Proteome of human A375 melanoma cells over six days with or without riboflavin [1-318 of 1274]

A375 melanoma cells were grown in riboflavin-free DMEM with dialysed serum, either left without riboflavin or supplemented with 1 µM riboflavin, and harvested after 24, 48, 96 and 144 hours. Riboflavin (vitamin B2) is the precursor of the cofactors FMN and FAD, which flavoproteins need to fold and stay stable. One such flavoprotein, FSP1, regenerates lipid-soluble antioxidants and so protects membranes from the lipid peroxidation that drives ferroptosis.

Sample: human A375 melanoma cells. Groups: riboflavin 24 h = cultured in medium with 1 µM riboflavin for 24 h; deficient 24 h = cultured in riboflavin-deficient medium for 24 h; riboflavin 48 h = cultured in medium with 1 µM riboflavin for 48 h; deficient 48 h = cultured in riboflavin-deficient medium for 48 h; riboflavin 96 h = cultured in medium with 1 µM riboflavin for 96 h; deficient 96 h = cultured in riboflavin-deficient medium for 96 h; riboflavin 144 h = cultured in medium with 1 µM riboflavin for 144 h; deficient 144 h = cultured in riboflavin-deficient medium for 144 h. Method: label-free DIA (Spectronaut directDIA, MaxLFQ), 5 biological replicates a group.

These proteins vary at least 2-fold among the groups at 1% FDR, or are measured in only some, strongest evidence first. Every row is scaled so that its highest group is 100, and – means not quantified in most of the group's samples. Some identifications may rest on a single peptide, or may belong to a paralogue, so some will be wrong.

Gene	riboflavin 24 h	deficient 24 h	riboflavin 48 h	deficient 48 h	riboflavin 96 h	deficient 96 h	riboflavin 144 h	deficient 144 h
HMOX1	3	3	2	2	3	100	<1	15
NQO1	57	19	69	11	100	18	56	6
CCNB1	98	100	73	69	61	75	26	5
AURKB	99	100	86	71	73	80	31	7
NDUFA7	60	60	63	31	68	10	100	7
PCLAF	100	98	86	67	71	78	22	6
CHEK1	100	97	79	71	72	68	34	9
SCD	26	29	100	75	59	20	96	9
MKI67	97	100	83	66	65	51	27	9
DUS3L	100	43	96	19	94	22	83	10
UHRF1	100	93	71	69	70	59	25	9
HELLS	100	94	85	77	67	47	29	10
UBE2S	99	99	71	54	68	100	18	10
PPAT	95	96	88	94	87	32	100	12
TTK	97	100	78	74	62	58	31	12
POLD1	100	96	97	97	92	38	70	14
DLD	83	70	84	46	90	22	100	14
KIF2C	100	99	81	73	77	76	34	14
KPNA2	98	100	80	72	67	67	32	13
TPX2	91	88	74	75	85	100	45	12
PNPO	68	60	68	24	71	16	100	10
TYMS	85	85	100	74	76	67	19	14
LOXL4	17	18	35	58	18	11	100	50
UBE2T	100	96	90	82	72	76	33	11
SERPINA3	19	22	43	57	16	10	100	25
ANLN	100	98	75	74	68	90	43	15
RACGAP1	100	98	83	76	86	99	36	15
POLD3	100	92	93	91	93	51	74	16
KIFC1	91	100	87	81	85	98	46	17
KIF22	86	87	80	78	77	100	41	16
NDUFS1	77	69	80	51	77	22	100	17
SHCBP1	91	100	69	64	72	82	26	13
DUS2	90	54	94	25	100	27	87	18
ESPL1	95	100	81	70	83	60	27	14
HSPA1A/HSPA1B	26	27	21	24	18	100	16	19
MICAL3	99	91	92	69	92	33	100	18
CKAP2	99	100	77	75	72	93	43	16
SKP2	96	100	81	77	62	63	32	14
PPOX	50	47	52	37	52	15	100	22
NDUFA12	78	61	75	38	74	16	100	12
KNSTRN	100	94	86	74	74	64	46	13
PRIM2	99	100	93	96	79	45	52	20
NUF2	100	100	95	78	84	61	40	12
PRIM1	97	100	97	90	86	67	49	21
ATAD2	91	100	87	68	77	86	33	15
SDHB	81	70	79	52	76	25	100	15
DLGAP5	100	95	84	73	72	61	36	14
INCENP	100	97	78	74	75	94	36	12
AKR1C3	19	20	19	23	22	67	26	100
KIF4A	100	100	87	79	87	71	36	18
RIOK3	24	22	24	23	38	53	31	100
PRC1	100	95	81	77	72	72	46	15
PKMYT1	98	100	67	54	80	81	12	18
HMGCS1	69	69	100	73	89	84	47	16
SDHA	86	82	88	64	80	29	100	21
POLD2	95	97	99	100	94	53	80	18
ATAD5	97	100	85	84	74	61	39	17
TP53INP2	6	–	25	25	–	20	100	96
RRM2	77	71	58	53	65	100	24	16
FANCI	97	100	96	93	84	54	54	23
KIF23	96	100	75	66	74	84	33	20
GMNN	98	85	84	74	77	100	39	13
CDKN1A	18	18	20	16	20	32	22	100
TIMELESS	99	100	92	91	80	66	36	21
ALDH1L2	22	22	32	21	63	53	100	77
ELP3	84	82	93	84	92	37	100	23
KIF11	99	100	88	86	86	99	40	24
CPA4	57	77	75	66	56	100	12	–
PBK	94	100	87	86	74	77	36	18
RAD51AP1	100	98	77	73	71	69	37	14
CYP27B1	33	32	43	46	31	17	100	43
RIF1	100	100	92	89	80	68	47	24
RRM1	99	98	100	94	74	63	30	25
SLC38A2	67	76	67	64	100	61	55	12
FAR1	99	100	87	71	92	70	94	24
CEMIP	25	25	43	37	43	13	100	28
DNMT1	100	99	85	83	81	64	46	26
KIF20A	92	100	70	55	59	46	19	–
DPYD	71	66	75	31	63	12	100	13
POLA1	97	100	90	93	82	66	50	25
NDUFA2	68	69	75	50	72	24	100	15
PLK1	96	100	68	62	66	54	22	–
CDC20	100	96	79	66	60	64	20	–
NCAPD3	100	97	89	82	76	66	44	26
NDUFA6	74	74	84	58	80	28	100	17
FTL	27	22	71	40	100	42	57	19
PHLDA2	100	95	83	86	100	87	64	21
SMTN	100	98	59	55	83	96	38	21
FIGNL1	95	100	82	85	78	68	40	23
AGPS	93	80	90	51	87	27	100	37
KANK2	91	93	100	93	86	67	65	28
CDC45	94	97	100	84	87	68	39	22
SPAG5	88	100	82	75	76	71	46	18
NDUFS4	63	57	68	43	67	17	100	15
FANCD2	93	100	96	97	82	56	49	24
KYNU	28	29	28	28	28	77	33	100
SLFN5	27	30	35	34	43	48	74	100
CIP2A	99	100	95	88	75	53	54	28
ACADM	79	66	81	47	81	36	100	30
KIF15	98	97	100	89	90	73	52	30
AIFM1	77	76	80	66	87	38	100	31
AIFM2	79	49	86	15	100	–	85	–
TXNRD1	34	32	29	29	43	100	30	94
CIT	91	100	85	76	78	58	60	24
CENPF	92	100	76	74	74	73	46	18
SSX2	94	100	89	68	80	72	28	15
POLR3C	100	97	97	82	93	71	65	29
PGPEP1	14	14	19	21	24	28	51	100
CEP55	94	100	71	75	68	48	48	13
MEOX2	89	78	96	100	68	32	77	17
SORBS2	30	28	27	25	25	33	41	100
MVP	32	33	39	40	42	44	63	100
CTH	32	31	39	33	75	84	95	100
KIF14	99	100	83	82	88	65	52	28
PTPRF	100	93	79	78	94	60	43	23
NCAPG2	95	100	94	87	81	64	48	30
RRM2B	31	29	33	30	34	43	36	100
CENPH	93	100	95	81	82	62	57	25
BUB1B	100	97	74	72	81	99	43	29
RAD51	89	100	77	65	69	81	23	16
DDR2	37	39	58	53	100	64	86	25
TFAP2C	96	100	82	82	98	65	50	27
SLFN11	88	90	92	100	79	61	64	27
ALDOC	28	31	34	36	30	64	40	100
MCMBP	97	100	87	84	82	83	39	31
ERO1B	45	40	44	30	39	28	100	38
GPAT3	71	71	58	64	67	91	32	100
GNL3L	100	100	97	86	85	72	74	33
BAZ1A	96	100	95	86	91	71	57	33
BLM	100	99	83	85	78	89	44	31
POLA2	97	100	88	90	87	84	53	31
NDUFV1	80	80	84	63	81	29	100	24
HMGA2	22	21	18	18	24	36	46	100
CIAO3	83	92	90	87	87	36	100	23
UBE2C	100	72	48	39	37	50	16	7
SRXN1	34	35	30	25	37	100	21	53
KNL1	100	99	82	77	71	60	39	27
SLBP	100	83	74	72	75	91	43	21
TK1	96	96	77	94	74	100	35	23
RPL22L1	78	80	64	100	70	50	60	24
PCK2	31	28	32	32	54	57	91	100
ENSEMBL:ENSBTAP00000024146	62	60	100	90	39	25	49	34
TRHDE	100	100	56	58	66	60	42	29
CDCA8	100	96	75	63	71	88	23	–
PRXL2C	89	100	77	60	57	62	25	21
APEX2	94	100	82	78	73	81	33	30
SPANXD/SPANXC	10	17	12	11	17	64	16	100
SPC24	72	83	100	84	72	66	43	15
CYB5R1	85	81	90	72	91	47	100	32
MASTL	100	95	97	82	73	70	39	19
VGF	11	16	13	19	17	14	100	38
SESN2	31	29	32	25	61	100	31	68
INHBA	23	25	21	33	27	42	70	100
DTL	100	95	77	74	71	78	36	22
IREB2	66	79	63	52	53	100	25	47
AMACR	35	38	44	52	38	31	100	76
G6PD	34	35	35	40	41	67	48	100
ACO1	75	69	77	76	74	44	100	27
RNF168	100	85	92	92	77	53	58	15
PCYOX1	88	78	99	55	83	28	100	29
AURKA	97	100	75	76	66	85	30	–
UCK2	97	100	86	75	79	89	41	34
PYROXD1	86	70	86	–	100	19	58	–
ERCC6L	98	100	99	92	82	71	54	39
TFRC	82	81	82	84	83	100	32	77
ECD	100	92	89	80	72	57	38	28
MICAL1	64	54	66	49	68	–	100	19
LAMA5	39	39	48	64	40	24	100	31
PHLDA3	30	29	31	24	23	53	23	100
CAPG	38	36	38	42	46	55	65	100
ABCC3	16	22	14	18	–	41	30	100
MAST4	15	–	–	22	–	33	52	100
GARIN5B	87	90	100	88	80	23	64	–
IRS2	41	38	44	40	57	75	62	100
DNAJA1	98	100	80	72	72	69	46	35
SPC25	93	89	100	90	80	77	51	28
ZNF217	97	100	94	88	89	67	58	35
DNAJB4	49	55	49	53	46	100	33	56
TRIM2	32	29	39	39	42	36	100	64
FASN	56	56	73	74	71	48	100	34
INPP5F	53	50	52	61	48	36	100	76
ECT2	100	97	82	76	72	67	27	–
FAM83D	97	100	78	69	65	59	32	–
RBL1	87	100	88	75	87	72	47	28
ACADVL	75	72	76	52	73	36	100	52
LRRC41	89	84	100	91	65	34	61	44
NCAPD2	100	98	98	94	91	75	64	42
CDCA5	67	78	62	61	62	100	41	23
FERMT1	45	46	36	40	46	70	51	100
WRAP73	93	100	84	77	69	64	54	33
SUZ12	100	97	92	86	85	80	54	38
NMNAT1	22	28	24	41	30	56	81	100
LIG1	95	93	100	87	90	89	46	41
TMBIM6	64	61	34	34	55	100	21	70
POLR3G	100	92	87	72	78	56	67	22
CEND1	24	21	30	29	29	33	74	100
RB1	96	100	93	95	78	72	57	38
MISP	57	62	54	45	73	100	23	53
ARSA	19	23	30	35	29	–	74	100
DDB2	36	35	44	40	42	50	42	100
SYDE1	93	100	78	67	74	76	42	34
E2F7	69	68	59	57	61	100	36	17
PBXIP1	31	30	43	48	42	41	87	100
IQGAP3	99	100	96	93	93	68	72	41
WDHD1	100	99	93	89	81	76	58	39
TOPBP1	97	100	83	78	84	72	47	35
TNC	59	60	55	65	52	33	100	38
DDX24	100	99	86	81	85	76	60	41
DYNLT1	100	98	96	87	100	93	52	31
CHAF1A	100	91	87	81	85	88	51	31
MOCOS	40	38	40	51	38	41	91	100
NIT1	38	39	42	47	49	45	98	100
RPS6KA4	97	96	100	72	83	64	45	33
KIF18B	81	88	82	72	91	100	43	30
ITPRIP	41	40	38	37	47	67	67	100
ACACA	60	58	71	73	72	48	100	42
ZFP36L2	96	99	81	86	92	100	47	42
TSR3	94	100	79	74	80	77	36	29
SMC4	100	96	94	92	88	77	66	43
IFRD1	50	50	39	24	77	100	53	70
ACOX1	39	44	49	50	39	60	49	100
ITGA4	94	100	86	90	63	49	45	23
MTRR	100	74	92	53	82	41	73	37
SYTL5	63	68	58	67	49	34	99	100
MSH6	100	99	98	91	87	71	64	42
CENPU	100	95	95	83	78	83	54	27
ERCC2	70	76	75	85	74	46	100	37
PRRX1	74	74	72	100	53	32	91	20
TONSL	100	98	80	93	76	63	53	40
RAD54B	100	100	83	75	73	60	33	–
RBM47	37	37	41	41	45	53	54	100
TEX30	100	91	79	88	87	72	55	26
DGKA	43	44	44	46	46	46	73	100
EXD2	38	41	31	36	31	43	40	100
ZFAND5	98	100	65	78	56	48	49	27
OBSL1	95	97	100	93	83	50	74	39
EMILIN1	62	63	80	97	57	31	100	59
RNF138	100	80	85	86	70	66	52	26
LRP1	30	32	36	49	54	32	100	64
USP33	90	100	91	87	75	66	56	33
IFI44	89	100	79	63	59	74	40	30
FIRRM	100	89	78	76	79	72	45	30
NDUFS6	80	74	56	49	77	26	100	18
EZH2	100	99	87	92	91	82	58	39
ZNHIT6	100	98	77	77	91	97	50	35
TP53	8	–	–	–	–	31	–	100
CDCA3	100	100	80	61	70	89	45	22
NR4A1	52	54	40	38	38	40	20	100
DECR1	46	45	43	43	48	54	80	100
THBS1	93	91	74	62	69	100	37	34
SERPINB8	45	44	37	40	61	78	60	100
CHKA	87	91	81	61	93	100	39	36
REEP2	26	23	38	45	27	32	64	100
FDXR	52	50	58	45	59	41	70	100
SQSTM1	45	44	38	39	39	100	28	72
TOR3A	85	88	69	62	86	100	30	65
TPRN	98	100	90	67	88	88	43	36
NCAPH2	100	94	91	88	85	76	58	35
SPANXB1	21	20	22	22	26	78	27	100
CNTNAP1	60	59	65	72	64	37	100	37
RNF20	100	100	98	87	86	79	57	45
EYA1	58	45	74	73	69	33	100	24
MAD2L1	93	100	89	87	84	87	50	37
TACC3	81	80	52	57	55	100	42	24
CDCA2	90	100	68	64	65	63	29	–
CHAF1B	96	98	100	84	91	95	59	38
ITPRID2	60	58	63	71	56	40	100	50
CASP2	100	99	87	77	92	89	46	36
DPH1	81	84	86	83	100	49	94	39
KIF20B	90	100	84	72	67	55	35	–
GABARAPL2	91	95	100	93	89	59	76	41
CCNB2	90	100	77	69	71	71	31	–
ACSS2	34	30	38	42	44	32	100	47
MCM4	100	99	99	95	94	92	64	45
CSDE1	95	100	95	86	82	77	52	43
NT5DC2	96	94	100	96	74	66	57	42
FCRLA	27	25	33	45	23	–	100	38
CDK7	93	100	89	83	84	80	54	38
NT5C3A	95	95	82	63	79	100	37	82
ENG	87	100	84	95	90	72	58	31
DDX11	99	100	98	53	62	–	18	–
CUL7	40	43	57	58	49	35	100	87
LETMD1	40	39	43	44	51	52	78	100
SUPT6H	100	94	85	78	77	77	52	46
H6PD	46	46	50	48	52	51	100	99
ZNF146	82	100	72	97	78	64	46	23
SURF1	41	42	43	46	45	50	61	100
DPH2	86	90	93	86	100	64	96	43
PHF19	86	100	69	68	67	31	32	–
CBS	47	48	64	58	97	89	100	85
GNL2	95	100	86	80	87	85	48	37
SULT1A3/SULT1A4	28	33	53	45	57	83	69	100
MAGEB2	17	26	21	–	44	66	28	100
ALDH2	47	48	51	49	62	73	86	100
SLC5A3	39	38	31	49	28	25	68	100
SLC67A1	42	41	38	46	43	41	92	100
CDC7	96	100	80	78	73	91	36	–
EPHX1	46	47	46	45	49	81	45	100
HMMR	92	100	71	71	68	60	31	–
SHQ1	100	87	74	80	80	76	42	24
ACSF2	37	35	38	42	34	39	96	100
DNAJB1	70	71	67	66	61	100	50	39
ELP2	79	80	84	84	80	46	100	40
ANXA4	44	47	46	51	45	53	69	100
EML2	41	44	42	50	40	43	80	100
TSEN34	93	94	97	83	100	80	60	42
TANC2	53	54	66	71	50	37	100	55
MMADHC	69	82	77	100	63	56	60	23
GCLM	55	54	49	53	52	100	35	82
MAK16	74	90	83	79	78	55	100	28
C8orf82	37	36	40	43	43	59	69	100
NOP53	100	100	98	89	99	82	73	38
CYC1	98	100	87	78	85	51	85	40
PARS2	41	44	38	46	45	56	62	100
MSH2	100	98	98	93	89	76	67	49
MBD4	94	94	100	84	100	74	54	33
SLC39A14	82	87	83	71	88	100	50	39
SLC7A11	32	31	39	37	66	100	38	56

NQO1, a FAD-dependent quinone reductase, is lower in riboflavin-deprived cells at every time point. From 48 hours onward, deprivation also lowers other flavin-dependent proteins, including NDUFS1 and NDUFA7 (subunits of the FMN-containing complex I), dihydrolipoyl dehydrogenase (DLD) and the FMN enzyme PNPO, while the stress-inducible NRF2 target HMOX1 peaks in deprived cells at 96 hours. Proliferation proteins such as MKI67, CCNB1 and AURKB fall at 144 hours in both media, more steeply without riboflavin, so late differences partly reflect time in culture as well as vitamin status. The study describes the five replicates per group as technical replicates, so they do not capture independent biological variation.